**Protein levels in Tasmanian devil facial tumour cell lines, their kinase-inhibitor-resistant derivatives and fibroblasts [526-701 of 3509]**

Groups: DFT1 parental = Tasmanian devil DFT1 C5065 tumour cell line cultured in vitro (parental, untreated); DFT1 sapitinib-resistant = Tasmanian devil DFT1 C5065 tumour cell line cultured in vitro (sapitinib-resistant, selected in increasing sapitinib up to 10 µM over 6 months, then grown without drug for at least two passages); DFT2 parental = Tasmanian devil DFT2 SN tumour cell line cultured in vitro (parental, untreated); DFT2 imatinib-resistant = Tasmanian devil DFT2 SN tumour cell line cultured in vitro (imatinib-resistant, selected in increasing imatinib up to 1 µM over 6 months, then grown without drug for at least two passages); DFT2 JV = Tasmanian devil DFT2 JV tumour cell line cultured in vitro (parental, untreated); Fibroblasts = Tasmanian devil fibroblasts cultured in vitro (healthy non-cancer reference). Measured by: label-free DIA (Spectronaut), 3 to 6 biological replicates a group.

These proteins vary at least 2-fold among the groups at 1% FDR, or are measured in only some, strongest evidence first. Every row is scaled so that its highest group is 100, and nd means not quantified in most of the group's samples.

Gene	Accession	Name	DFT1 parental	DFT1 sapitinib-resistant	DFT2 parental	DFT2 imatinib-resistant	DFT2 JV	Fibroblasts
TMEM38B	A0A7N4UXE4	Transmembrane protein 38B	100	80	17	30	17	77
TUSC3	A0A7N4UXF2	Tumor suppressor candidate 3	95	100	81	79	100	23
TOMM34	G3WDP8	Translocase of outer mitochondrial membrane 34	18	27	32	28	28	100
TPM4	A0A7N4NPS0	Tropomyosin 4	19	17	36	32	33	100
ADGRG6	A0A7N4P7Z0	Adhesion G protein-coupled receptor G6	nd	12	62	100	50	nd
FBXW8	A0A7N4PSV2	F-box and WD repeat domain containing 8	100	94	31	23	32	10
PPFIA1	A0A7N4V777	PTPRF interacting protein alpha 1	26	29	33	22	35	100
PARP12	G3WM53	Poly(ADP-ribose) polymerase family member 12	28	33	95	100	79	39
D2HGDH	A0A7N4PCG1	D-2-hydroxyglutarate dehydrogenase	95	100	26	23	24	74
PDCD4	A0A7N4V7F6	Programmed cell death protein 4	100	77	43	40	33	14
GPX4	G3WAH0	Glutathione peroxidase	49	38	100	89	50	15
SFXN4	A0A7N4PUP8	Sideroflexin 4	100	100	31	31	33	19
GRK2	A0A7N4PK58	G protein-coupled receptor kinase	30	36	33	24	27	100
SCRN1	A0A7N4V0C9	Secernin 1	77	100	42	22	34	6
BCL2L10	A0A7N4P7T7	Bcl-2 Bcl-2 homology region 1-3 domain-containing protein	15	5	nd	nd	nd	100
COX20	A0A7N4PH85	Cytochrome c oxidase assembly protein COX20, mitochondrial	81	100	14	25	35	26
LOC100922757	A0A7N4NP65	Centromere protein U	38	37	34	30	28	100
MAP2K1	A0A7N4P620	Mitogen-activated protein kinase kinase 1	25	26	34	37	29	100
CAB39L	A0A7N4P5F8	Calcium binding protein 39 like	100	89	25	17	38	17
ENDOD1	G3WV10	Endonuclease domain containing 1	21	20	97	51	100	77
BET1L	A0A7N4NRI2	t-SNARE coiled-coil homology domain-containing protein	25	31	28	11	24	100
ACAD9	G3WZF2	Uncharacterized protein	100	90	28	28	29	41
RANBP10	G3VG60	RAN binding protein 10	27	34	92	100	76	70
ERGIC1	A0A7N4PHN7	Endoplasmic reticulum-Golgi intermediate compartment protein	59	56	29	27	33	100
LIMD2	A0A7N4NJC4	LIM domain containing 2	5	6	28	19	24	100
RABL6	A0A7N4PC05	RAB, member RAS oncogene family like 6	30	28	97	94	80	100
GOLIM4	G3X306	Golgi integral membrane protein 4	19	28	30	22	30	100
PRKG1	A0A7N4PZK6	cGMP-dependent protein kinase	21	24	nd	nd	5	100
HACD3	A0A7N4NWJ6	Very-long-chain (3R)-3-hydroxyacyl-CoA dehydratase	26	25	24	25	20	100
PALM	A0A7N4NWA6	Paralemmin	100	90	16	11	19	38
SEC24D	G3WM62	SEC24 homolog D, COPII coat complex component	35	29	25	15	35	100
BPNT1	A0A7N4UYF6	3'(2'), 5'-bisphosphate nucleotidase 1	35	29	28	39	31	100
HSD17B11	A0A7N4PUX4	Hydroxysteroid 17-beta dehydrogenase 11	71	75	38	26	48	100
LSG1	A0A7N4NQJ5	Large 60S subunit nuclear export GTPase 1	34	29	63	75	62	100
MYO9B	G3W6I0	Myosin IXB	29	37	95	100	93	70
PDZRN3	G3WW77	PDZ domain containing ring finger 3	70	100	43	25	59	17
HECTD3	A0A7N4PYG6	HECT domain E3 ubiquitin protein ligase 3	18	24	49	44	41	100
RCN2	A0A7N4Q023	Reticulocalbin 2	43	44	23	31	25	100
NFIC	G3W461	Nuclear factor 1	32	31	100	76	96	69
AATK	A0A7N4PZQ3	Apoptosis associated tyrosine kinase	69	100	3	44	42	54
PFN2	A0A7N4PCY6	Profilin	22	20	63	67	53	100
FMNL2	A0A7N4PFZ3	Formin like 2	100	100	65	45	68	19
TIMM50	A0A7N4V520	Mitochondrial import inner membrane translocase subunit TIM50	100	99	57	57	58	26
CD44	A0A7N4NJ62	CD44 antigen	9	14	60	28	100	95
TMEM214	G3WEF6	Transmembrane protein 214	23	26	30	27	28	100
SLC7A6	G3VQC7	Solute carrier family 7 member 6	19	23	60	50	47	100
EIF2A	A0A7N4PKF5	Eukaryotic translation initiation factor 2A	30	33	37	38	33	100
FTL	G3VLR9	Ferritin	nd	8	100	18	76	37
MGST3	G3WUV2	Microsomal glutathione S-transferase 3	77	100	21	18	22	15
UGGT2	G3WF40	UDP-glucose glycoprotein glucosyltransferase 2	26	30	65	82	99	100
NDUFB6	A0A7N4NRS7	NADH dehydrogenase [ubiquinone] 1 beta subcomplex subunit 6	22	34	100	84	95	72
STK24	A0A7N4PLR0	Serine/threonine kinase 24	26	24	63	65	74	100
RCE1	A0A7N4PEB8	Farnesylated proteins-converting enzyme 2	53	45	26	20	29	100
C5orf63	A0A7N4Q0S6	Glutaredoxin-like protein	17	20	51	67	100	11
STK38L	A0A7N4NS21	Serine/threonine kinase 38 like	19	18	18	16	21	100
FAR1	A0A7N4V7I8	Fatty acyl-CoA reductase	48	100	85	76	51	20
OXCT1	A0A7N4PRK5	Succinyl-CoA:3-ketoacid-coenzyme A transferase	30	51	11	9	15	100
ARL4C	A0A7N4NUG5	ADP ribosylation factor like GTPase 4C	nd	nd	12	14	21	100
VCL	A0A7N4V142	Vinculin	27	24	57	40	39	100
MGAT1	A0A7N4NKK3	Alpha-1,3-mannosyl-glycoprotein 2-beta-N-acetylglucosaminyltransferase	41	33	22	22	28	100
LOC100913555	A0A7N4NN11	RAS like family 11 member A	79	100	11	21	11	nd
ENPP4	A0A7N4PXW7	Ectonucleotide pyrophosphatase/phosphodiesterase 4	48	51	16	23	27	100
SEC62	A0A7N4NHR1	Translocation protein SEC62	39	39	28	33	35	100
NDUFB8	G3WRS1	NADH:ubiquinone oxidoreductase subunit B8	18	16	100	97	97	83
IDH3B	A0A7N4NNT6	Isocitrate dehydrogenase	98	100	39	39	27	60
STAT1	G3WWX6	Signal transducer and activator of transcription	28	30	43	39	38	100
ITGA7	G3W6Y5	Integrin subunit alpha 7	29	24	nd	7	nd	100
PHGDH	G3WQZ8	D-3-phosphoglycerate dehydrogenase	46	39	89	100	87	20
SLC25A20	A0A7N4V178	Solute carrier family 25 member 20	100	83	33	32	41	44
SOD2	A0A7N4PQA7	Superoxide dismutase	86	100	25	35	32	48
PPP6R3	A0A7N4PHU6	Protein phosphatase 6 regulatory subunit 3	40	41	38	30	35	100
ATP2A3	A0A7N4PX60	Calcium-transporting ATPase	91	100	32	35	40	62
LPGAT1	A0A7N4NH51	Lysophosphatidylglycerol acyltransferase 1	29	29	19	18	25	100
FABP3	G3W3J3	Cytosolic fatty-acid binding proteins domain-containing protein	97	100	22	13	19	53
SLC30A1	G3WQM6	Solute carrier family 30 member 1	70	95	22	42	24	100
SMC6	A0A7N4PR63	RecF/RecN/SMC N-terminal domain-containing protein	100	91	52	56	44	23
ABAT	G3WIN3	4-aminobutyrate aminotransferase, mitochondrial	91	100	10	18	12	nd
HDLBP	G3WGJ6	High density lipoprotein binding protein	25	28	40	33	38	100
PHLDB1	A0A7N4V3Y7	Pleckstrin homology like domain family B member 1	28	22	100	74	95	46
INSR	A0A7N4V449	Tyrosine-protein kinase receptor	49	48	21	19	28	100
ADGRE5	A0A7N4V0I4	Adhesion G protein-coupled receptor E5	46	16	100	86	95	65
OAT	A0A7N4NP79	Ornithine aminotransferase	100	89	34	37	44	22
GGA2	G3VWV2	Golgi associated, gamma adaptin ear containing, ARF binding protein 2	21	23	76	100	80	21
CAPG	G3VPM8	Capping actin protein, gelsolin like	13	22	82	31	64	100
TPD52L2	G3WYD3	TPD52 like 2	28	27	77	65	72	100
EIF3J	A0A7N4PGB7	Eukaryotic translation initiation factor 3 subunit J	30	35	91	100	85	95
ABHD4	A0A7N4P1G3	Abhydrolase domain containing 4, N-acyl phospholipase B	46	83	28	11	29	100
IDH3G	G3VDI2	Isocitrate dehydrogenase	97	100	33	37	26	52
LOC100919047	A0A7N4NZ53	Ceramide synthase 4	100	77	24	30	30	60
MFN2	A0A7N4P7B4	Mitofusin 2	99	100	51	50	49	25
PPA1	G3W4B5	inorganic diphosphatase	26	42	54	59	47	100
MTURN	A0A7N4UXL4	Maturin	15	20	29	17	24	100
RAPH1	G3W0B4	Ras association (RalGDS/AF-6) and pleckstrin homology domains 1	19	18	46	37	59	100
SPG21	G3W862	SPG21 abhydrolase domain containing, maspardin	35	38	30	25	31	100
MOB2	A0A7N4P4P2	MOB kinase activator 2	22	27	24	18	25	100
PITRM1	A0A7N4P7M2	Pitrilysin metalloproteinase 1	100	88	62	60	52	26
PAOX	G3WBK2	Polyamine oxidase	27	33	26	24	18	100
NFIX	G3WNJ2	Nuclear factor 1	32	19	76	82	100	33
BCL10	A0A7N4PTD5	BCL10 immune signaling adaptor	81	90	32	24	37	100
SLC29A1	G3WYI5	Solute carrier family 29 member 1 (Augustine blood group)	11	17	15	31	25	100
TXNDC5	G3WIJ6	protein disulfide-isomerase	30	27	33	47	38	100
ADAM9	G3X2J6	ADAM metallopeptidase domain 9	21	33	54	58	65	100
MYD88	A0A7N4PZT4	Myeloid differentiation primary response protein MyD88	16	15	40	22	37	100
COL6A3	G3W9A1	Collagen type VI alpha 3 chain	27	24	26	30	72	100
ARFGAP1	A0A7N4V4T1	ADP ribosylation factor GTPase activating protein 1	25	26	59	70	47	100
WWTR1	A0A7N4PU43	WW domain containing transcription regulator 1	54	40	100	67	89	16
LOC100916642	A0A7N4NVE4	von Willebrand factor A domain containing 5A	63	76	23	21	28	100
ALG2	A0A7N4NRK5	Alpha-1,3/1,6-mannosyltransferase ALG2	9	17	33	34	47	100
TWSG1	A0A7N4NND1	Twisted gastrulation BMP signaling modulator 1	24	29	73	70	100	78
PEX16	A0A7N4V099	Peroxisomal membrane protein PEX16	81	100	27	23	30	60
ZYX	G3VX03	Zyxin	20	20	30	33	28	100
ITGA5	G3WC24	Integrin subunit alpha 5	34	29	17	24	25	100
PPM1F	G3W3N1	Protein phosphatase, Mg2+/Mn2+ dependent 1F	27	27	97	100	91	27
PCDH1	A0A7N4UWY5	Protocadherin 1	22	23	100	82	71	nd
TBL1XR1	G3VTP6	TBL1X/Y related 1	45	62	45	23	43	100
HOOK3	G3X2F1	Hook microtubule tethering protein 3	28	39	84	88	91	100
ECM1	G3W9J0	Extracellular matrix protein 1	nd	nd	100	10	71	18
POU3F2	A0A7N4PC19	POU domain protein	100	95	34	22	37	nd
PLEKHB1	A0A7N4P6K0	Pleckstrin homology domain containing B1	68	99	100	62	75	9
CAV2	A0A7N4P6T5	Caveolin-2	84	39	nd	nd	13	100
MROH1	A0A7N4P5L6	Maestro heat like repeat family member 1	72	95	29	24	35	100
STARD13	A0A7N4Q0B1	StAR related lipid transfer domain containing 13	79	77	100	90	72	29
CHL1	G3W8N8	Cell adhesion molecule L1 like	20	22	68	100	44	35
DHTKD1	G3W346	Dehydrogenase E1 and transketolase domain containing 1	100	80	37	39	32	32
SUGT1	A0A7N4Q100	SGT1 homolog, MIS12 kinetochore complex assembly cochaperone	34	42	95	92	91	100
A0A7N4PW58	A0A7N4PW58	Enoyl-CoA hydratase 1	16	31	100	72	66	14
BCL2	A0A7N4PQN7	Apoptosis regulator Bcl-2	61	100	20	37	43	nd
SRPK2	G3VRM9	SRSF protein kinase 2	99	100	39	41	33	39
SRXN1	A0A7N4V2G0	sulfiredoxin	47	89	20	11	43	100
IDH3A	A0A7N4PLY4	Isocitrate dehydrogenase	100	90	31	39	26	50
EPN2	A0A7N4PR89	Epsin 2	22	25	91	71	100	52
FBLIM1	A0A7N4V7A0	Filamin binding LIM protein 1	nd	5	nd	nd	nd	100
UACA	G3X1Q4	Uveal autoantigen with coiled-coil domains and ankyrin repeats	57	57	30	21	30	100
CYLD	G3VK00	Ubiquitin carboxyl-terminal hydrolase CYLD	100	88	41	33	38	35
CDH13	G3W4J2	Cadherin 13	24	33	nd	18	9	100
PLCD1	G3W0U2	Phosphoinositide phospholipase C	12	15	20	9	15	100
CARMIL1	A0A7N4PZN7	Capping protein regulator and myosin 1 linker 1	23	26	28	14	45	100
PIP5K1A	G3WLM5	Phosphatidylinositol-4-phosphate 5-kinase type 1 alpha	23	22	44	41	39	100
ND4	J9RRN5	NADH-ubiquinone oxidoreductase chain 4	22	28	100	94	75	59
ITGAV	G3W4U7	Integrin subunit alpha V	18	22	38	30	34	100
QKI	G3WMF1	KH domain-containing RNA-binding protein QKI	21	22	100	78	96	29
GFRA1	A0A7N4NUZ2	GDNF family receptor alpha-1	46	100	16	18	27	nd
IBTK	G3WDD8	Inhibitor of Bruton tyrosine kinase	55	47	73	100	80	19
SGTB	G3WGG1	Small glutamine rich tetratricopeptide repeat co-chaperone beta	57	41	100	74	63	12
KIDINS220	G3WIV1	Kinase D interacting substrate 220	46	47	23	31	29	100
MPST	A0A7N4NJV8	Sulfurtransferase	66	100	12	16	13	nd
CAPN5	G3W892	Calpain 5	40	35	81	100	55	4
RABGAP1L	G3W6T8	RAB GTPase activating protein 1 like	34	22	29	34	33	100
CTSF	A0A7N4V3W4	Cathepsin F	65	78	26	17	22	100
PNPLA8	G3WBQ1	Patatin like phospholipase domain containing 8	51	100	7	17	13	8
MRPL16	A0A7N4NWK6	Large ribosomal subunit protein uL16m	33	42	90	100	89	68
SOAT1	A0A7N4PKV1	O-acyltransferase	20	25	55	100	66	67
IVD	A0A7N4NGV3	Isovaleryl-CoA dehydrogenase, mitochondrial	27	31	100	97	92	33
LOC100927631	A0A7N4V1R8	N-acetyltransferase domain-containing protein	28	26	27	26	31	100
COPG1	A0A7N4NKS6	Coatomer subunit gamma	30	33	43	43	50	100
UST	A0A7N4PPT6	Uronyl 2-sulfotransferase	14	17	77	100	70	30
SLC39A11	G3WWH3	Solute carrier family 39 member 11	22	31	17	17	25	100
PPP1R18	G3VZK8	Protein phosphatase 1 regulatory subunit 18	42	31	26	22	22	100
PMP2	G3WHK1	Peripheral myelin protein 2	100	8	nd	nd	nd	nd
DAPK3	A0A7N4PWS5	Death associated protein kinase 3	15	13	26	35	31	100
ATL1	A0A7N4NM97	GB1/RHD3-type G domain-containing protein	83	100	52	25	56	48
RAB34	G3WNT1	RAB34, member RAS oncogene family	28	32	82	84	84	100
HSDL1	G3WG30	Hydroxysteroid dehydrogenase like 1	100	95	60	67	58	23
QDPR	A0A7N4P634	Quinoid dihydropteridine reductase	100	98	39	33	32	32
SLC44A1	A0A7N4P866	Choline transporter-like protein	32	26	88	97	100	92
ABCG2	G3VHT9	ATP binding cassette subfamily G member 2 (Junior blood group)	29	10	nd	33	nd	100
SARDH	G3W797	Sarcosine dehydrogenase	87	84	100	87	98	18
VAT1L	A0A7N4NIP3	Enoyl reductase (ER) domain-containing protein	85	100	24	26	14	25
GPC4	A0A7N4PDV5	Glypican 4	100	90	32	48	40	9
PPM1L	A0A7N4P8Q9	Protein phosphatase, Mg2+/Mn2+ dependent 1L	90	100	25	30	26	32
RCC2	A0A7N4PKI0	Regulator of chromosome condensation 2	77	66	90	100	85	27
ABHD11	A0A7N4NQ09	AB hydrolase-1 domain-containing protein	100	89	24	25	24	51
ATF2	G3WBH9	Cyclic AMP-dependent transcription factor ATF-2	100	82	30	13	19	27
DYNC2H1	A0A7N4PRC4	Dynein cytoplasmic 2 heavy chain 1	93	100	36	29	32	46
NDRG2	A0A7N4PQY1	Protein NDRG2	31	39	100	9	55	nd
FNBP1L	A0A7N4PAR6	Formin-binding protein 1-like	30	32	96	85	100	38